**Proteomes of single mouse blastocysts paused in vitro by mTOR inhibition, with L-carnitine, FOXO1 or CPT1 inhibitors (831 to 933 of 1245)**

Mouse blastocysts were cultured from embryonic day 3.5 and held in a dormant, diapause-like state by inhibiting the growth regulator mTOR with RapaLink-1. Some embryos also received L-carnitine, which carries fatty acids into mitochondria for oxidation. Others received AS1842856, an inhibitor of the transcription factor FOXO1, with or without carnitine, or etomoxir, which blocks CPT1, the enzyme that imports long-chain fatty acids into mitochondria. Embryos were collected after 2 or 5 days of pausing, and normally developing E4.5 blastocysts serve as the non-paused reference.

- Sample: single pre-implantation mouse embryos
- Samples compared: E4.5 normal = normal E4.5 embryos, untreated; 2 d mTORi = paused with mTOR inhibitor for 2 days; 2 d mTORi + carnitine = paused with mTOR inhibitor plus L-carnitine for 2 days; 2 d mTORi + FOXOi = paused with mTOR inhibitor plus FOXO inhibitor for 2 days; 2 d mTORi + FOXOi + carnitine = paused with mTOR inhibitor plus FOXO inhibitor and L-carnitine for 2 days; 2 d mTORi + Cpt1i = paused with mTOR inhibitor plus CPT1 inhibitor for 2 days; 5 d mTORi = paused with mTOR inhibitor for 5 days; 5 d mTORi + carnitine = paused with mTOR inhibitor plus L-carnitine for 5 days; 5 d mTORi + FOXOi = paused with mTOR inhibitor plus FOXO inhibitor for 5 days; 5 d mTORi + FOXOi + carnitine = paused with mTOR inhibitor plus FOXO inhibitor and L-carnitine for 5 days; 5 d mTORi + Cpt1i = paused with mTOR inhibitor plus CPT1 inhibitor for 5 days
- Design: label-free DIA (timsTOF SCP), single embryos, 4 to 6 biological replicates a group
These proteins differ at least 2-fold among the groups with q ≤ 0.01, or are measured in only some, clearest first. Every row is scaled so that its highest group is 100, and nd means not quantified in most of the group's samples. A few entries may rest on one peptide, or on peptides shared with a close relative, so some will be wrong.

| gene | protein id | protein | E4.5 normal | 2 d mTORi | 2 d mTORi + carnitine | 2 d mTORi + FOXOi | 2 d mTORi + FOXOi + carnitine | 2 d mTORi + Cpt1i | 5 d mTORi | 5 d mTORi + carnitine | 5 d mTORi + FOXOi | 5 d mTORi + FOXOi + carnitine | 5 d mTORi + Cpt1i |
| --- | --- | --- | --- | --- | --- | --- | --- | --- | --- | --- | --- | --- | --- |
| Hibadh | Q99L13 | 3-hydroxyisobutyrate dehydrogenase, mitochondrial | 70 | 100 | 92 | 91 | 93 | 75 | 56 | 67 | 49 | 61 | 75 |
| Ndufv2 | Q9D6J6 | NADH dehydrogenase [ubiquinone] flavoprotein 2, mitochondrial | 44 | 69 | 69 | 76 | 80 | 74 | 86 | 74 | 61 | 86 | 100 |
| Fbxl8 | Q8CIG9 | F-box/LRR-repeat protein 8 | 37 | 51 | 48 | 46 | 51 | 43 | 69 | 84 | 100 | 63 | 93 |
| Hagh | Q99KB8 | Hydroxyacylglutathione hydrolase, mitochondrial | 29 | 55 | 82 | 48 | 58 | 58 | 75 | 72 | 74 | 70 | 100 |
| Rab8b | P61028 | Ras-related protein Rab-8B | 38 | 51 | 61 | 46 | 46 | 50 | 76 | 100 | 59 | 52 | 55 |
| Dab2ip | Q3UHC7 | Disabled homolog 2-interacting protein | 52 | 51 | 67 | 48 | 65 | 55 | 76 | 100 | 53 | 77 | 67 |
| Cobll1 | Q3UMF0 | Cordon-bleu protein-like 1 | 50 | 32 | 42 | 34 | 58 | 65 | 70 | 100 | 50 | 47 | 41 |
| Commd3 | Q63829 | COMM domain-containing protein 3 | 56 | 66 | 42 | 59 | 52 | 61 | 100 | 76 | 86 | 86 | 67 |
| Eml2 | Q7TNG5 | Echinoderm microtubule-associated protein-like 2 | 47 | 60 | 62 | 46 | 62 | 59 | 80 | 100 | 69 | 94 | 93 |
| Cimap1a | Q920N1 | Ciliary microtubule associated protein 1A | nd | 62 | 49 | 51 | 38 | 50 | 89 | 61 | 77 | nd | 100 |
| Bloc1s4 | Q8VED2 | Biogenesis of lysosome-related organelles complex 1 subunit 4 | nd | nd | nd | 27 | nd | nd | nd | nd | nd | 95 | 100 |
| Scamp4 | Q9JKV5 | Secretory carrier-associated membrane protein 4 | 48 | 58 | 42 | 62 | 69 | 57 | 81 | 74 | 99 | 100 | 92 |
| Lyrm7 | Q9DA03 | Complex III assembly factor LYRM7 | 88 | 31 | 71 | 54 | 79 | 45 | 42 | 51 | 95 | 100 | 61 |
| Palm3 | A2TJV2 | Paralemmin-3 | 100 | 65 | 84 | 80 | 70 | 73 | 54 | 63 | 33 | 53 | 31 |
| Acad10 | Q8K370 | Acyl-CoA dehydrogenase family member 10 | 63 | 64 | 81 | 66 | 100 | 73 | 40 | 90 | 61 | 86 | 83 |
| Trip6 | Q9Z1Y4 | Thyroid receptor-interacting protein 6 | 50 | 79 | 58 | 59 | 40 | 69 | 100 | 75 | 74 | 61 | 92 |
| Ubash3b | Q8BGG7 | Ubiquitin-associated and SH3 domain-containing protein B | 59 | 67 | 74 | 63 | 48 | 100 | 23 | nd | 37 | nd | nd |
| Coq9 | Q8K1Z0 | Ubiquinone biosynthesis protein COQ9, mitochondrial | 100 | 51 | 60 | 62 | 80 | 55 | 43 | 46 | 43 | 54 | 47 |
| Pnpla7 | A2AJ88 | Patatin-like phospholipase domain-containing protein 7 | nd | 39 | 66 | 28 | 86 | 54 | 57 | 51 | 67 | 100 | 81 |
| Nat14 | Q8BVG8 | Probable N-acetyltransferase 14 | 50 | 72 | 41 | 45 | 37 | 61 | 82 | 87 | 48 | 68 | 100 |
| Bloc1s1 | O55102 | Biogenesis of lysosome-related organelles complex 1 subunit 1 | 59 | 49 | 47 | 67 | 60 | 75 | 86 | 93 | 84 | 89 | 100 |
| Plod1 | Q9R0E2 | Procollagen-lysine,2-oxoglutarate 5-dioxygenase 1 | 49 | 70 | 100 | 41 | 56 | 48 | 75 | 79 | 52 | 45 | 37 |
| Kif11 | Q6P9P6 | Kinesin-like protein KIF11 | 100 | 50 | 81 | 38 | 56 | 43 | 79 | 62 | 47 | 47 | nd |
| Tmlhe | Q91ZE0 | Trimethyllysine dioxygenase, mitochondrial | nd | 39 | 23 | 49 | 41 | 52 | 100 | 81 | 48 | 57 | 42 |
| Mcm5 | P49718 | DNA replication licensing factor MCM5 | 47 | 79 | 100 | 67 | 81 | 76 | 51 | 63 | 51 | 55 | 44 |
| Dhrs1 | Q99L04 | Dehydrogenase/reductase SDR family member 1 | 70 | 93 | 53 | 100 | 94 | 87 | 73 | 46 | 60 | 67 | 71 |
| Rpl24 | Q8BP67 | Large ribosomal subunit protein eL24 | 51 | 96 | 100 | 82 | 77 | 90 | 35 | 35 | 42 | 42 | 54 |
| Nemf | Q8CCP0 | Ribosome quality control complex subunit NEMF | 51 | 31 | nd | 49 | nd | 44 | 51 | nd | 100 | 74 | nd |
| Ckap2 | Q3V1H1 | Cytoskeleton-associated protein 2 | 76 | 63 | 90 | 47 | 31 | 61 | 51 | 100 | nd | nd | nd |
| Crip2 | Q9DCT8 | Cysteine-rich protein 2 | 94 | 97 | 100 | 96 | 93 | 87 | 59 | 50 | 42 | nd | 46 |
| Podxl | Q9R0M4 | Podocalyxin | nd | nd | nd | nd | nd | 37 | 100 | nd | nd | nd | nd |
| Fam83g | Q5SWY7 | Protein FAM83G | 45 | 64 | 54 | 93 | 66 | 65 | 100 | 45 | 97 | 87 | 94 |
| Crat | P47934 | Carnitine O-acetyltransferase | 41 | 38 | 48 | 51 | 50 | 49 | 44 | 73 | 75 | 100 | 77 |
| Gm55359 | A0A2I3BQS8 | Predicted gene, 55359 | 91 | 63 | 67 | 100 | 76 | 60 | 45 | 42 | 62 | 45 | nd |
| Chtop | Q9CY57 | Chromatin target of PRMT1 protein | 98 | 98 | 96 | 83 | 100 | 71 | 54 | 71 | 46 | 47 | 42 |
| Tor1aip2 | Q9ER81 | Torsin-1A-interacting protein 2, isoform IFRG15 | 52 | 40 | 56 | 40 | 55 | 45 | 88 | 93 | 70 | 100 | 70 |
| Bcl2l13 | P59017 | Bcl-2-like protein 13 | 56 | 48 | 54 | 57 | 66 | 43 | 87 | 100 | 82 | 90 | 75 |
| Clpb | Q60649 | Mitochondrial disaggregase | 100 | 60 | 49 | 66 | 66 | 67 | nd | nd | nd | 39 | 49 |
| Shtn1 | Q8K2Q9 | Shootin-1 | 65 | 70 | 48 | 55 | 46 | 78 | 88 | 87 | 100 | 100 | 79 |
| Wdr45b | Q9CR39 | WD repeat domain phosphoinositide-interacting protein 3 | 37 | 46 | 36 | 40 | 36 | 48 | 100 | 66 | 51 | 55 | 99 |
| Sdcbp | O08992 | Syntenin-1 | 66 | 45 | 47 | 45 | 82 | 100 | 96 | 96 | 92 | 75 | 78 |
| Nudt3 | Q9JI46 | Diphosphoinositol polyphosphate phosphohydrolase 1 | 42 | 54 | 63 | 51 | 50 | 55 | 62 | 93 | 77 | 100 | 71 |
| Wdr77 | Q99J09 | Methylosome protein WDR77 | 85 | 87 | 82 | 100 | 98 | 89 | 49 | 62 | 62 | 54 | 39 |
| Aacs | Q9D2R0 | Acetoacetyl-CoA synthetase | 92 | 50 | 59 | 42 | 52 | 69 | 90 | 100 | 76 | 82 | 65 |
| Peg3 | Q3URU2 | Paternally-expressed gene 3 protein | 68 | 100 | 88 | 92 | 74 | 99 | 43 | 41 | 52 | 51 | 60 |
| Rpl10 | Q6ZWV3 | Large ribosomal subunit protein uL16 | 66 | 89 | 94 | 100 | 86 | 79 | 37 | 42 | 54 | 40 | 68 |
| Ptpn12 | P35831 | Tyrosine-protein phosphatase non-receptor type 12 | 97 | 72 | 74 | 63 | 49 | 69 | 93 | 86 | 79 | 78 | 100 |
| Ndufa6 | Q9CQZ5 | NADH dehydrogenase [ubiquinone] 1 alpha subcomplex subunit 6 | 53 | 87 | 88 | 87 | 98 | 100 | 68 | 54 | 49 | 56 | 92 |
| Nemp1 | Q6ZQE4 | Nuclear envelope integral membrane protein 1 | 43 | 59 | 62 | 47 | 51 | 45 | 84 | 100 | 66 | 63 | 84 |
| Vti1a | O89116 | Vesicle transport through interaction with t-SNAREs homolog 1A | 67 | 59 | 46 | 58 | 56 | 68 | 100 | 77 | 81 | 83 | 92 |
| Serpinb6b | O08804 | NK13 | 66 | 45 | 77 | 28 | 62 | 29 | nd | 100 | 29 | 88 | 41 |
| Mkrn2 | Q9ERV1 | E3 ubiquitin-protein ligase makorin-2 | 56 | 57 | 67 | 49 | 62 | 57 | 76 | 93 | 68 | 100 | 65 |
| Add3 | Q9QYB5 | Gamma-adducin | 32 | 52 | 47 | 49 | 49 | 50 | 100 | 91 | 70 | 81 | 50 |
| Lpcat1 | Q3TFD2 | Lysophosphatidylcholine acyltransferase 1 | 82 | 100 | 99 | 69 | 70 | 55 | 54 | 64 | 82 | 57 | 37 |
| Gstz1 | Q9WVL0 | Maleylacetoacetate isomerase | 35 | 27 | 52 | 26 | 47 | 45 | 53 | 66 | 40 | 64 | 100 |
| Sox17 | Q61473 | Transcription factor SOX-17 | 35 | 48 | 59 | 83 | 76 | 47 | nd | 100 | 91 | 70 | 47 |
| Arid3a | Q62431 | AT-rich interactive domain-containing protein 3A | 52 | 50 | 47 | 47 | 46 | 56 | 62 | 45 | 69 | 61 | 100 |
| Card19 | Q9D1I2 | Caspase recruitment domain-containing protein 19 | 38 | 36 | 46 | 34 | 39 | 39 | 74 | 55 | 51 | 100 | 79 |
| Ckm | P07310 | Creatine kinase M-type | 93 | nd | 59 | 78 | 70 | 65 | nd | 39 | 100 | 60 | 47 |
| Rabgef1 | Q9JM13 | Rab5 GDP/GTP exchange factor | 53 | 53 | 40 | 53 | 52 | 42 | 51 | 67 | 52 | 100 | 77 |
| Fkbp11 | Q9D1M7 | Peptidyl-prolyl cis-trans isomerase FKBP11 | 65 | 94 | 88 | 86 | 75 | 74 | 100 | 58 | 79 | 33 | 61 |
| Prorsd1 | Q9D820 | Prolyl-tRNA synthetase associated domain-containing protein 1 | 60 | 56 | 47 | 49 | 42 | 57 | 56 | 51 | 100 | 86 | 73 |
| Sde2 | Q8K1J5 | Splicing regulator SDE2 | 100 | 87 | 94 | 100 | 84 | 90 | 50 | 57 | 83 | 50 | 53 |
| Rab27a | Q9ERI2 | Ras-related protein Rab-27A | 31 | 59 | 63 | 52 | 100 | 63 | 47 | 62 | 50 | 83 | 89 |
| Crppa | Q5RJG7 | D-ribitol-5-phosphate cytidylyltransferase | 61 | 72 | 48 | 47 | 49 | 61 | 74 | 83 | 62 | 94 | 100 |
| Rpa2 | Q62193 | Replication protein A 32 kDa subunit | 100 | 77 | 95 | 83 | 98 | 84 | 60 | 66 | 63 | 80 | 47 |
| Arhgap27 | A2AB59 | Rho GTPase-activating protein 27 | 59 | 34 | 44 | 37 | 46 | 37 | 76 | 100 | 80 | 70 | 83 |
| Slc25a11 | Q9CR62 | Mitochondrial 2-oxoglutarate/malate carrier protein | 30 | 87 | 68 | 49 | 50 | 63 | 64 | 100 | 54 | 67 | 55 |
| Elmo1 | Q8BPU7 | Engulfment and cell motility protein 1 | 46 | 57 | 44 | 47 | 63 | 44 | 55 | 52 | 65 | 100 | 80 |
| Bin2 | D3Z6Q9 | Bridging integrator 2 | 65 | 71 | 51 | 88 | 50 | 71 | 73 | 55 | 100 | 72 | 74 |
| Lrrfip2 | A0A668KLE1 | Leucine-rich repeat flightless-interacting protein 2 | 76 | 52 | 52 | 85 | 78 | 34 | 57 | 56 | 100 | 84 | 58 |
| Gmfg | Q9ERL7 | Glia maturation factor gamma | 70 | 56 | 33 | 52 | 45 | 59 | 100 | 68 | 65 | 65 | 82 |
| Timd2 | Q8R183 | T-cell immunoglobulin and mucin domain-containing protein 2 | 100 | 42 | 78 | 34 | 67 | 27 | 59 | 72 | 27 | 45 | 27 |
| Rnf31 | Q924T7 | E3 ubiquitin-protein ligase RNF31 | 50 | 46 | 45 | 49 | 58 | 56 | 62 | 59 | 84 | 72 | 100 |
| Haus2 | Q9CQS9 | HAUS augmin-like complex subunit 2 | 91 | 43 | 100 | 75 | 62 | 59 | 39 | nd | 64 | nd | nd |
| Ndufb1 | P0DN34 | NADH dehydrogenase [ubiquinone] 1 beta subcomplex subunit 1 | 52 | 51 | 45 | 60 | 58 | 70 | 83 | 63 | 63 | 65 | 100 |
| Ppp6r3 | Q922D4 | Serine/threonine-protein phosphatase 6 regulatory subunit 3 | 65 | 49 | 50 | 48 | 43 | 47 | 100 | 71 | 58 | 71 | 79 |
| Fbxl20 | Q9CZV8 | F-box/LRR-repeat protein 20 | 70 | 99 | 74 | 51 | 57 | 95 | nd | 100 | 36 | 52 | nd |
| Rbm38 | Q62176 | RNA-binding protein 38 | 78 | 61 | 53 | 82 | 65 | 65 | 65 | 44 | 100 | 69 | 54 |
| Lin28a | Q8K3Y3 | Protein lin-28 homolog A | 58 | 78 | 97 | 67 | 82 | 76 | 91 | 100 | 60 | 53 | 48 |
| Snx15 | Q91WE1 | Sorting nexin-15 | 63 | 48 | 39 | 52 | 50 | 62 | 88 | 66 | 100 | 65 | 69 |
| Atrx | Q61687 | Transcriptional regulator ATRX | 74 | 78 | 62 | 88 | 100 | 75 | 52 | 35 | 82 | 63 | 44 |
| Myo5b | P21271 | Unconventional myosin-Vb | 53 | 74 | 60 | 52 | 45 | 68 | 100 | 88 | 46 | 60 | 86 |
| Rbm47 | Q91WT8 | RNA-binding protein 47 | 49 | 84 | 95 | 68 | 100 | 92 | 81 | 92 | 64 | 73 | 76 |
| Erf | P70459 | ETS domain-containing transcription factor ERF | 100 | 76 | 40 | 49 | 47 | 60 | 64 | 60 | 42 | 39 | 53 |
| Smarcd1 | Q61466 | SWI/SNF-related matrix-associated actin-dependent regulator of chromatin subfamily D member 1 | 70 | 90 | 100 | 87 | 67 | 86 | 61 | 73 | 41 | 43 | 38 |
| Poglut1 | Q8BYB9 | Protein O-glucosyltransferase 1 | 100 | 69 | 86 | 46 | 83 | nd | nd | 68 | 36 | 40 | nd |
| Mrpl55 | Q9CZ83 | Large ribosomal subunit protein mL55 | 69 | 68 | 94 | 100 | 81 | 77 | 46 | 43 | 75 | 51 | 69 |
| Abr | Q5SSL4 | Active breakpoint cluster region-related protein | 47 | 65 | 51 | 54 | 42 | 61 | 93 | 100 | 99 | 61 | 94 |
| L1td1 | Q587J6 | LINE-1 type transposase domain-containing protein 1 | 70 | 100 | 72 | 84 | 61 | 75 | 70 | 56 | 66 | 44 | 45 |
| Rnf181 | Q9CY62 | E3 ubiquitin-protein ligase RNF181 | 96 | 61 | 66 | 49 | 56 | 66 | 87 | 100 | 44 | 50 | 80 |
| Clptm1 | Q8VBZ3 | Putative lipid scramblase CLPTM1 | 91 | 94 | 100 | 78 | 84 | 47 | 75 | 84 | 65 | 48 | 65 |
| Pef1 | Q8BFY6 | Peflin | 69 | 87 | 74 | 71 | 57 | 100 | 41 | 37 | 39 | 46 | 52 |
| Akr1b8 | P45377 | Aldose reductase-related protein 2 | 53 | 79 | 71 | 68 | 73 | 100 | 55 | 87 | 48 | 68 | 95 |
| Ppp6c | Q9CQR6 | Serine/threonine-protein phosphatase 6 catalytic subunit | 63 | 94 | 96 | 100 | 87 | 88 | 76 | 60 | 42 | 61 | 61 |
| Caskin2 | Q8VHK1 | Caskin-2 | 53 | 78 | 52 | 73 | 34 | 75 | 84 | 71 | 94 | 72 | 100 |
| Rhoa | Q9QUI0 | Transforming protein RhoA | 97 | 100 | 90 | 78 | 85 | 81 | 55 | 55 | 38 | 47 | 45 |
| Tut4 | B2RX14 | Terminal uridylyltransferase 4 | 45 | 44 | 30 | 31 | nd | 43 | nd | nd | 57 | 100 | 88 |
| Xpc | P51612 | DNA repair protein complementing XP-C cells homolog | 28 | 41 | 38 | 27 | 33 | 32 | nd | nd | 52 | 100 | 66 |
| Gdpgp1 | Q3TLS3 | GDP-D-glucose phosphorylase 1 | 44 | 62 | 61 | 64 | 43 | 58 | 82 | 79 | 100 | 87 | 71 |
| Znf655 | Q9CZP3 | Zinc finger protein 655 | 47 | 51 | 73 | 94 | 69 | nd | 60 | nd | 98 | 100 | 81 |
| Q9CRW3 | Q9CRW3 | UPF0538 protein C2orf76 homolog | 76 | 61 | 100 | 71 | 93 | 94 | 59 | 53 | 31 | 80 | 79 |
| Ogdhl | B2RXT3 | 2-oxoglutarate dehydrogenase-like, mitochondrial | 70 | 73 | 74 | 73 | 100 | 72 | 58 | 70 | 47 | 80 | 54 |